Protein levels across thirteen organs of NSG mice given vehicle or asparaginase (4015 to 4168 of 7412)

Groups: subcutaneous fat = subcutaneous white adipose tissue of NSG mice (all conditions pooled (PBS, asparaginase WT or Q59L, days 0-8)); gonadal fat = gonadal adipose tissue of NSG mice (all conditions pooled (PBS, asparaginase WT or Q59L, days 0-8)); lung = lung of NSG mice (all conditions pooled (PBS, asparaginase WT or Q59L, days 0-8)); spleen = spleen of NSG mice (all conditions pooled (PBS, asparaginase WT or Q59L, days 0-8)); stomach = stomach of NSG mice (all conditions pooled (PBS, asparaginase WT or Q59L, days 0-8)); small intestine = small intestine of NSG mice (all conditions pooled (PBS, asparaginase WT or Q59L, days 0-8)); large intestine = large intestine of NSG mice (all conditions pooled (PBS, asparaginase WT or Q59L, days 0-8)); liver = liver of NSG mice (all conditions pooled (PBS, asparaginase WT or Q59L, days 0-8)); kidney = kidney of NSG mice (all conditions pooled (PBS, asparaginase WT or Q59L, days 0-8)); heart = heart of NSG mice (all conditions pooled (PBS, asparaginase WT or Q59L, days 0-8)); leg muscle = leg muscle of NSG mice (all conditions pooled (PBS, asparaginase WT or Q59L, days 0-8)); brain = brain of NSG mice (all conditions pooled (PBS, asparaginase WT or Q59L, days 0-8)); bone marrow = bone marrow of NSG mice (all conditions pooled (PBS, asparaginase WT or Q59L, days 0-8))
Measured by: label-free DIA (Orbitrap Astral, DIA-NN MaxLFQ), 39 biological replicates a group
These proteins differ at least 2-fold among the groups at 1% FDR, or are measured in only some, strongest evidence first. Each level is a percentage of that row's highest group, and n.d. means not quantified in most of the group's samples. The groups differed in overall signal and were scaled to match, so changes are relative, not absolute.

Symbol	Protein	subcutaneous fat	gonadal fat	lung	spleen	stomach	small intestine	large intestine	liver	kidney	heart	leg muscle	brain	bone marrow
Actr3	Actin-related protein 3	52	48	79	100	79	64	74	35	42	40	25	74	100
Rassf2	Ras association domain-containing protein 2	48	46	67	63	39	n.d.	31	n.d.	n.d.	n.d.	n.d.	25	100
Isyna1	Inositol-3-phosphate synthase 1	48	55	33	93	100	46	70	25	50	84	49	62	71
Msh2	DNA mismatch repair protein Msh2	25	26	26	82	50	63	50	n.d.	27	n.d.	n.d.	38	100
Cse1l	Exportin-2	47	43	90	88	56	44	53	38	31	25	34	100	98
Manba	Beta-mannosidase	45	51	26	97	30	31	28	96	67	43	n.d.	25	100
Klc4	Kinesin light chain 4	49	49	40	34	66	69	100	55	92	55	60	26	25
Ncoa7	Nuclear receptor coactivator 7	38	34	25	36	32	33	31	n.d.	100	n.d.	n.d.	66	31
Sdf2l1	Stromal cell-derived factor 2-like protein 1	37	26	28	30	54	100	98	70	36	n.d.	n.d.	26	36
Ltbp1	Latent-transforming growth factor beta-binding protein 1	18	26	100	30	38	21	20	n.d.	n.d.	39	n.d.	n.d.	25
Gart	Trifunctional purine biosynthetic protein adenosine-3	31	33	33	88	36	64	40	26	26	40	59	30	100
Wdr12	Ribosome biogenesis protein WDR12	100	83	44	60	28	49	41	51	40	49	70	26	69
Bcr	Breakpoint cluster region protein	26	26	53	35	42	44	34	31	31	n.d.	n.d.	100	41
Plrg1	Pleiotropic regulator 1	45	39	48	85	26	90	43	48	46	n.d.	n.d.	52	100
Cdc45	Cell division control protein 45 homolog	100	34	57	98	37	n.d.	33	26	n.d.	n.d.	n.d.	26	89
Dpy30	Protein dpy-30 homolog	60	60	34	26	44	n.d.	87	81	100	49	n.d.	79	33
Rheb	GTP-binding protein Rheb	60	67	38	42	27	35	30	29	34	34	26	100	33
Aftph	Aftiphilin	26	28	26	37	36	48	41	42	100	32	n.d.	47	27
Syne1	Nesprin-1	34	29	58	38	38	45	34	32	26	45	57	72	100
B3glct	Beta-1,3-glucosyltransferase	75	100	31	57	33	58	69	n.d.	26	n.d.	n.d.	31	49
Srsf9	Serine/arginine-rich splicing factor 9	65	61	63	67	70	83	92	100	89	n.d.	n.d.	26	88
Cuta	Protein CutA	49	47	26	n.d.	26	46	30	28	58	100	96	37	n.d.
Acp2	Lysosomal acid phosphatase	83	77	43	100	29	n.d.	51	54	32	26	26	46	59
Pfdn2	Prefoldin subunit 2	45	46	40	26	37	57	54	65	100	64	82	62	27
Ldlrap1	Low density lipoprotein receptor adapter protein 1	57	52	57	96	44	n.d.	26	77	45	43	n.d.	43	100
Eif2b4	Translation initiation factor eIF2B subunit delta	34	43	62	76	77	26	46	89	53	36	45	69	100
Ifi35	Interferon-induced 35 kDa protein homolog	63	57	48	31	34	n.d.	66	100	26	40	41	n.d.	29
Vwa5a	von Willebrand factor A domain-containing protein 5A	100	78	95	70	54	26	53	36	39	43	48	32	49
Dgke	Diacylglycerol kinase epsilon	n.d.	36	24	n.d.	21	n.d.	n.d.	n.d.	n.d.	n.d.	n.d.	100	n.d.
Acox2	Peroxisomal acyl-coenzyme A oxidase 2	n.d.	n.d.	11	n.d.	7	30	n.d.	100	43	n.d.	n.d.	n.d.	n.d.
Scarf2	Scavenger receptor class F member 2	46	36	100	47	30	n.d.	38	26	n.d.	n.d.	n.d.	n.d.	n.d.
Mical3	[F-actin]-monooxygenase MICAL3	31	34	31	33	31	36	31	28	32	41	42	100	26
Nudt16	U8 snoRNA-decapping enzyme	57	47	54	48	53	56	66	48	31	26	100	42	45
Adgre1	Adhesion G protein-coupled receptor E1	32	29	n.d.	100	16	n.d.	15	21	n.d.	n.d.	n.d.	n.d.	49
Mboat7	Membrane-bound acylglycerophosphatidylinositol O-acyltransferase MBOAT7	48	42	78	100	42	n.d.	26	40	29	n.d.	n.d.	87	92
Tmem263	Transmembrane protein 263	79	63	26	53	64	n.d.	80	n.d.	n.d.	n.d.	n.d.	100	40
Hectd3	E3 ubiquitin-protein ligase HECTD3	44	51	69	67	56	100	72	57	43	27	26	68	70
Dhodh	Dihydroorotate dehydrogenase (quinone), mitochondrial	36	37	26	34	42	30	35	26	45	100	45	46	33
Prkci	Protein kinase C iota type	32	36	100	26	44	51	56	36	43	n.d.	n.d.	52	39
Srp68	Signal recognition particle subunit SRP68	44	47	58	77	77	88	51	94	51	26	29	47	100
Phactr1	Phosphatase and actin regulator 1	n.d.	n.d.	19	n.d.	n.d.	n.d.	n.d.	n.d.	n.d.	n.d.	n.d.	100	n.d.
Rab9a	Ras-related protein Rab-9A	82	82	86	50	73	42	56	100	58	45	26	55	50
Rabggta	Geranylgeranyl transferase type-2 subunit alpha	32	35	28	33	40	29	29	31	44	64	86	100	26
Sult1b1	Sulfotransferase 1B1	n.d.	n.d.	n.d.	n.d.	51	100	75	26	n.d.	n.d.	n.d.	n.d.	n.d.
Fip1l1	Pre-mRNA 3'-end-processing factor FIP1	37	41	40	49	42	26	73	100	78	38	32	36	26
Cdk18	Cyclin-dependent kinase 18	n.d.	n.d.	39	n.d.	41	n.d.	26	29	44	n.d.	n.d.	100	n.d.
Prkcd	Protein kinase C delta type	29	26	66	60	100	56	63	n.d.	35	n.d.	n.d.	63	76
Dnajb11	DnaJ homolog subfamily B member 11	42	43	40	32	49	60	72	100	55	26	42	26	37
Sema3c	Semaphorin-3C	n.d.	26	71	n.d.	n.d.	n.d.	26	n.d.	n.d.	n.d.	100	n.d.	n.d.
Itpr2	Inositol 1,4,5-trisphosphate-gated calcium channel ITPR2	54	73	46	35	59	n.d.	26	100	46	n.d.	n.d.	44	35
Ddx39b	Spliceosome RNA helicase Ddx39b	38	40	54	87	47	46	52	40	34	26	34	55	100
Tle3	Transducin-like enhancer protein 3	81	72	56	43	88	100	68	33	59	26	n.d.	74	55
Pank2	Pantothenate kinase 2, mitochondrial	47	44	34	34	26	100	32	53	78	43	n.d.	36	34
Tbcd	Tubulin-specific chaperone D	66	78	100	85	66	59	68	26	37	41	38	78	89
Ldah	Lipid droplet-associated hydrolase	97	100	26	49	26	37	29	55	28	48	n.d.	37	36
Rilpl1	RILP-like protein 1	43	40	53	35	30	n.d.	26	n.d.	58	82	100	85	n.d.
Grb14	Growth factor receptor-bound protein 14	37	n.d.	43	n.d.	26	n.d.	34	82	43	100	n.d.	51	n.d.
Dnph1	5-hydroxymethyl-dUMP N-hydrolase	n.d.	n.d.	n.d.	76	43	48	26	48	94	n.d.	n.d.	n.d.	100
Alkbh3	Alpha-ketoglutarate-dependent dioxygenase alkB homolog 3	38	49	34	26	39	58	36	40	35	84	100	n.d.	33
Piezo1	Piezo-type mechanosensitive ion channel component 1	47	53	100	56	39	37	26	n.d.	36	n.d.	n.d.	n.d.	60
C1ra	Complement C1r-A subcomponent	100	79	47	46	25	n.d.	34	55	n.d.	n.d.	n.d.	n.d.	n.d.
Sec63	Translocation protein SEC63 homolog	42	48	63	38	72	55	52	100	44	26	30	27	49
Nln	Neurolysin, mitochondrial	80	100	26	41	60	58	57	45	74	76	39	65	42
Nubpl	Iron-sulfur cluster transfer protein NUBPL	49	49	34	28	40	n.d.	30	74	72	100	n.d.	45	26
Impa1	Inositol monophosphatase 1	46	51	51	35	69	36	49	29	34	26	49	100	44
Jagn1	Protein jagunal homolog 1	65	78	46	31	100	n.d.	62	30	36	n.d.	69	56	26
Ccdc9	Coiled-coil domain-containing protein 9	48	39	70	37	64	60	78	100	89	55	51	67	26
Washc3	WASH complex subunit 3	46	37	n.d.	49	26	n.d.	29	42	100	46	n.d.	70	33
Emc4	ER membrane protein complex subunit 4	85	100	55	41	59	46	36	32	47	26	33	64	53
Yipf6	Protein YIPF6	40	37	87	26	100	n.d.	90	n.d.	30	n.d.	n.d.	41	n.d.
Srsf4	Serine/arginine-rich splicing factor 4	34	33	46	38	36	78	52	94	100	43	26	56	37
Specc1	Cytospin-B	32	34	71	82	42	50	54	26	57	n.d.	n.d.	100	85
Ppcdc	Phosphopantothenoylcysteine decarboxylase	44	57	32	26	27	n.d.	44	55	100	78	84	47	n.d.
Apeh	Acylamino-acid-releasing enzyme	44	47	41	49	36	30	47	45	100	63	60	26	47
Kdelr1	ER lumen protein-retaining receptor 1	41	34	47	26	46	n.d.	56	100	n.d.	n.d.	n.d.	26	34
Smarcc1	SWI/SNF complex subunit SMARCC1	40	41	39	82	42	96	60	n.d.	45	n.d.	n.d.	26	100
Cul2	Cullin-2	27	34	38	37	39	35	34	26	27	31	38	100	35
Med28	Mediator of RNA polymerase II transcription subunit 28	62	67	24	69	n.d.	43	85	n.d.	53	n.d.	n.d.	100	79
Eif3f	Eukaryotic translation initiation factor 3 subunit F	72	83	59	90	89	26	79	80	58	61	61	59	100
Vps13a	Intermembrane lipid transfer protein VPS13A	42	39	49	55	46	31	34	26	36	36	41	100	46
Vamp3	Vesicle-associated membrane protein 3	59	57	100	n.d.	45	n.d.	41	n.d.	n.d.	n.d.	45	26	n.d.
Fut8	Alpha-(1,6)-fucosyltransferase	28	26	29	40	35	100	97	n.d.	35	n.d.	41	30	66
Tfeb	Transcription factor EB	38	37	26	n.d.	n.d.	41	33	100	32	52	82	n.d.	n.d.
Kdm2b	Lysine-specific demethylase 2B	50	45	100	93	67	71	62	35	67	26	n.d.	69	83
Mndal	Myeloid cell nuclear differentiation antigen-like protein	68	52	100	82	26	67	26	38	32	58	n.d.	n.d.	49
Nrbf2	Nuclear receptor-binding factor 2	60	74	26	45	61	n.d.	49	100	46	n.d.	82	63	45
Lsm8	U6 snRNA-associated Sm-like protein LSm8	74	61	62	26	77	88	81	94	100	68	57	66	33
Il18	Interleukin-18	n.d.	n.d.	n.d.	53	38	100	26	n.d.	n.d.	n.d.	n.d.	n.d.	31
Sf3a2	Splicing factor 3A subunit 2	42	40	55	100	35	36	75	46	64	26	29	46	82
Hmox2	Heme oxygenase 2	67	57	73	53	59	68	46	34	26	41	30	100	62
Arl6	ADP-ribosylation factor-like protein 6	43	38	50	33	36	n.d.	26	n.d.	78	n.d.	n.d.	100	n.d.
FAM120A	Constitutive coactivator of PPAR-gamma-like protein 1	51	53	69	71	80	90	100	70	61	33	26	51	62
Ddx17	Probable ATP-dependent RNA helicase DDX17	45	42	81	79	73	49	76	41	51	31	26	71	100
Taok3	Serine/threonine-protein kinase TAO3	46	42	100	75	58	80	53	74	39	26	n.d.	53	97
Trmt10a	tRNA methyltransferase 10 homolog A	n.d.	n.d.	n.d.	n.d.	n.d.	100	24	n.d.	n.d.	n.d.	n.d.	n.d.	n.d.
Dip2c	Disco interacting protein 2 homolog C	37	35	46	37	50	n.d.	38	31	37	67	57	100	26
Eef1a1	Elongation factor 1-alpha 1	58	64	51	91	76	41	70	80	52	26	53	40	100
Hook3	Protein Hook homolog 3	67	68	59	38	54	26	36	57	84	54	100	76	42
Dnajc10	DnaJ homolog subfamily C member 10	37	40	41	62	89	100	79	28	26	30	47	52	62
Tmx3	Protein disulfide-isomerase TMX3	59	65	100	60	54	37	48	26	27	30	31	92	65
Ccdc51	Mitochondrial potassium channel	37	26	28	38	43	65	52	49	66	100	44	50	41
Top1	DNA topoisomerase 1	39	42	63	42	50	100	66	49	45	27	26	40	27
Scn2a	Sodium channel protein type 2 subunit alpha	n.d.	n.d.	n.d.	n.d.	n.d.	n.d.	n.d.	n.d.	n.d.	n.d.	22	100	n.d.
Dhx9	ATP-dependent RNA helicase A	59	54	78	94	74	61	86	54	58	26	29	73	100
Vrk3	Serine/threonine-protein kinase VRK3	n.d.	n.d.	53	40	28	100	43	38	46	n.d.	n.d.	26	60
Mindy2	Ubiquitin carboxyl-terminal hydrolase MINDY-2	70	74	96	40	44	n.d.	26	47	75	38	n.d.	100	39
Cstdc4	Cystatin domain containing 4	n.d.	n.d.	19	37	n.d.	n.d.	n.d.	n.d.	n.d.	n.d.	n.d.	n.d.	100
Uck2	Uridine-cytidine kinase 2	n.d.	n.d.	26	100	47	n.d.	44	n.d.	n.d.	n.d.	n.d.	27	99
Efr3b	Protein EFR3 homolog B	n.d.	n.d.	17	n.d.	n.d.	21	n.d.	n.d.	n.d.	n.d.	n.d.	100	n.d.
Umps	Uridine 5'-monophosphate synthase	41	40	29	81	44	28	43	64	40	28	33	26	100
Arhgap25	Rho GTPase-activating protein 25	31	30	40	100	28	29	n.d.	37	n.d.	26	n.d.	40	96
Dhx37	DEAH (Asp-Glu-Ala-His) box polypeptide 37	48	28	45	100	66	89	56	50	n.d.	n.d.	n.d.	26	85
Pcbp2	Poly(rC)-binding protein 2	49	58	64	83	41	26	49	62	39	39	36	100	85
Enpp5	Ectonucleotide pyrophosphatase/phosphodiesterase family member 5	75	100	29	26	42	n.d.	56	42	68	28	36	88	46
Ppp2r2d	Serine/threonine-protein phosphatase 2A 55 kDa regulatory subunit B delta isoform	48	50	37	43	35	26	36	37	35	54	64	100	40
Metap1	Methionine aminopeptidase 1	46	48	26	37	51	100	61	30	51	51	87	26	46
Eif1ax	Eukaryotic translation initiation factor 1A, X-chromosomal	31	48	39	52	37	100	58	90	58	38	41	26	60
Rab23	Ras-related protein Rab-23	45	48	58	27	62	n.d.	45	42	34	n.d.	n.d.	100	26
Mpp7	MAGUK p55 subfamily member 7	71	82	63	46	84	64	73	37	100	73	n.d.	26	46
Ints5	Integrator complex subunit 5	33	26	35	78	30	n.d.	27	n.d.	n.d.	n.d.	n.d.	40	100
Psmb2	Proteasome subunit beta type-2	87	87	60	60	51	40	56	39	26	100	99	71	65
Hpgds	Hematopoietic prostaglandin D synthase	59	100	n.d.	96	n.d.	n.d.	26	n.d.	n.d.	n.d.	n.d.	n.d.	82
Afap1l2	Actin filament-associated protein 1-like 2	53	50	38	73	26	n.d.	29	n.d.	100	n.d.	n.d.	37	39
Pus1	Pseudouridylate synthase 1 homolog	27	29	39	66	40	100	49	59	43	34	n.d.	26	70
Pafah1b3	Platelet-activating factor acetylhydrolase IB subunit alpha1	32	26	47	n.d.	47	32	100	n.d.	33	n.d.	n.d.	57	n.d.
Ehbp1	EH domain-binding protein 1	38	30	41	31	36	44	26	37	28	47	n.d.	100	n.d.
Vps29	Vacuolar protein sorting-associated protein 29	100	85	52	26	37	36	58	31	69	97	51	76	32
Tmem38b	Trimeric intracellular cation channel type B	42	47	26	35	100	n.d.	32	73	n.d.	n.d.	n.d.	n.d.	60
Ppp4c	Serine/threonine-protein phosphatase 4 catalytic subunit	49	55	46	44	53	100	61	48	49	26	n.d.	42	63
Q9CWU4	UPF0690 protein C1orf52 homolog	34	n.d.	26	n.d.	41	100	41	42	47	75	n.d.	57	n.d.
Rab2b	Ras-related protein Rab-2B	43	40	38	28	26	n.d.	32	n.d.	n.d.	n.d.	n.d.	100	n.d.
Rps3	Small ribosomal subunit protein uS3	41	41	33	79	64	63	58	74	34	43	33	26	100
BC034090	cDNA sequence BC034090	50	43	90	56	58	n.d.	58	35	100	26	n.d.	59	48
Naalad2	N-acetylated-alpha-linked acidic dipeptidase 2	87	100	64	52	42	43	30	26	35	86	40	38	27
Fgd5	FYVE, RhoGEF and PH domain-containing protein 5	53	52	100	53	61	n.d.	39	35	28	76	n.d.	26	33
Wdr43	WD repeat-containing protein 43	n.d.	26	n.d.	100	54	n.d.	52	88	n.d.	n.d.	n.d.	n.d.	74
Prep	Prolyl endopeptidase	46	49	100	43	60	30	55	43	26	73	76	47	60
Pld1	Phospholipase D1	31	26	65	46	44	100	83	32	32	n.d.	n.d.	43	50
Pgghg	Protein-glucosylgalactosylhydroxylysine glucosidase	100	95	59	71	47	64	71	95	50	37	n.d.	26	62
Cops3	COP9 signalosome complex subunit 3	48	55	53	26	44	37	42	36	48	52	49	100	32
Prkag3	5'-AMP-activated protein kinase subunit gamma-3	n.d.	n.d.	n.d.	n.d.	26	n.d.	82	n.d.	28	n.d.	78	100	n.d.
Myd88	Myeloid differentiation primary response protein MyD88	59	61	91	100	90	n.d.	63	52	32	n.d.	n.d.	26	84
Oasl2	2'-5'-oligoadenylate synthase-like protein 2	n.d.	n.d.	21	21	30	100	53	n.d.	n.d.	n.d.	n.d.	n.d.	28
Rrp12	RRP12-like protein	28	26	37	64	49	100	37	46	n.d.	n.d.	n.d.	38	70
Ppp6c	Serine/threonine-protein phosphatase 6 catalytic subunit	50	46	41	71	58	26	68	32	31	67	100	70	77
Actr1a	Alpha-centractin	50	47	80	46	47	76	54	26	36	54	45	100	45
Sec23a	Protein transport protein Sec23A	56	58	36	41	45	52	49	100	45	26	27	48	38
Smap2	Stromal membrane-associated protein 2	39	26	32	70	40	n.d.	27	59	31	27	n.d.	100	70
Wdr20	WD repeat-containing protein 20	39	33	35	28	38	n.d.	37	26	39	43	n.d.	100	n.d.
Tor4a	Torsin-4A	26	n.d.	37	100	n.d.	n.d.	n.d.	n.d.	n.d.	n.d.	n.d.	n.d.	82
Glyr1	Cytokine-like nuclear factor N-PAC	61	54	69	58	75	100	69	56	64	28	26	56	72
Iws1	Protein IWS1 homolog	28	26	29	40	38	100	52	41	56	40	n.d.	31	43
Slc25a36	Solute carrier family 25 member 36	n.d.	27	44	34	37	n.d.	26	n.d.	91	n.d.	n.d.	100	n.d.
Vbp1	Prefoldin subunit 3	38	35	32	40	43	54	46	26	65	64	72	100	48